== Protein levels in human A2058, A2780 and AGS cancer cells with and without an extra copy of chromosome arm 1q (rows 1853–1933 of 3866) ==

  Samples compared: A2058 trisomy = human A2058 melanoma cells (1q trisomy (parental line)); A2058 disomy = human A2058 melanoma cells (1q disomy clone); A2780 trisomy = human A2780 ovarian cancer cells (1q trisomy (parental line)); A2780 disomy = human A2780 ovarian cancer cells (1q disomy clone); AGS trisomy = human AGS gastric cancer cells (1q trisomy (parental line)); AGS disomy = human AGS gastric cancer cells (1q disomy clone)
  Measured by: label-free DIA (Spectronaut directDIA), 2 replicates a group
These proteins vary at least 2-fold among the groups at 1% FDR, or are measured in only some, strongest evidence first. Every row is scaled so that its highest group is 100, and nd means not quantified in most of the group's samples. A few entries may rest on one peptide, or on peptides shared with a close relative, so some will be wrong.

Gene,A2058 trisomy,A2058 disomy,A2780 trisomy,A2780 disomy,AGS trisomy,AGS disomy
ZSCAN31,nd,nd,nd,21,100,42
SCARB1,100,33,85,91,39,57
GPR89A/GPR89B,33,25,100,73,47,55
CXADR,46,31,71,100,72,86
AP1S1,37,53,90,100,61,72
NSMCE4A,36,36,97,100,64,61
HSDL1,85,100,89,75,41,34
PI4K2B,31,35,46,46,100,89
VPS37B,72,61,38,34,100,80
RAB3B,nd,100,16,32,nd,nd
LRRC4B,33,77,100,92,44,19
RABAC1,36,41,33,37,91,100
ABHD16A,48,70,29,21,70,100
TRAM2,39,100,33,27,61,79
SEZ6L2,30,36,100,92,62,53
ARL2BP,62,30,93,100,47,52
OCRL,39,39,86,100,49,54
EML3,87,100,60,63,38,34
TMEM14C,90,100,33,35,54,62
STX7,78,59,39,41,73,100
PMS2,100,100,23,26,38,40
POGZ,47,33,100,58,51,36
ITGA7,56,15,19,100,25,41
ADCK5,100,73,21,nd,51,28
RASSF1,75,100,35,45,42,39
ADA,42,36,33,38,80,100
PPAT,49,35,91,100,37,37
EHD2,20,88,30,35,77,100
TIMM13,73,66,85,100,32,37
WDR41,40,33,39,46,66,100
CTU2,68,100,59,51,41,36
SLC25A35,52,43,79,100,25,22
GHDC,67,100,22,23,49,62
NSMCE3,35,36,100,82,56,55
POLB,74,49,30,37,97,100
MYL12B/MYL12A,67,88,32,34,100,95
NFATC2IP,45,39,46,47,100,99
CTNNA1,66,70,37,40,81,100
AK3,69,59,40,42,99,100
GALK1,94,100,61,58,40,39
NQO2,69,69,34,46,100,97
CEP76,33,32,49,47,100,85
LAMA3,22,17,17,15,80,100
LGR4,95,100,64,59,13,23
TRMT1,39,45,82,100,40,40
SSH3,25,19,100,nd,51,43
TLCD1,44,34,100,48,38,19
JADE1,52,46,92,100,24,29
MVK,76,45,37,45,57,100
ZNF732/ZNF141,25,22,39,71,100,96
TMBIM1,27,34,23,29,81,100
CTH,81,63,32,100,55,52
TPT1,49,60,28,35,68,100
TM9SF1,54,72,34,33,100,87
NUDT3,100,72,46,46,35,35
ALDH6A1,48,41,92,92,79,100
AGO2,71,63,43,36,100,95
ARFGAP1,40,51,34,39,86,100
FUNDC2,82,100,44,22,78,94
ACSL5,32,51,28,28,41,100
CHN1,22,28,16,18,80,100
SH3D19,49,47,33,38,100,84
GGA2,72,50,100,89,35,44
SELENOF,65,100,26,31,48,46
ZGPAT,40,38,65,73,100,94
URM1,100,76,47,61,31,26
ING5,34,17,100,76,29,nd
GASK1B,47,59,36,64,100,59
TAMM41,38,44,93,100,60,64
PACSIN2,100,91,41,45,80,83
SLC12A9,84,95,37,49,100,90
CTDP1,71,80,78,100,38,44
TRMT2A,100,89,85,83,38,37
FBXW8,39,39,100,95,22,33
SLC50A1,17,60,31,11,100,41
MINDY3,100,65,37,52,63,87
MND1,58,43,100,87,27,30
PPP1R21,46,37,85,100,60,60
CD151,50,85,24,30,72,100
GOPC,41,60,55,53,100,94
SNX21,76,75,100,100,nd,20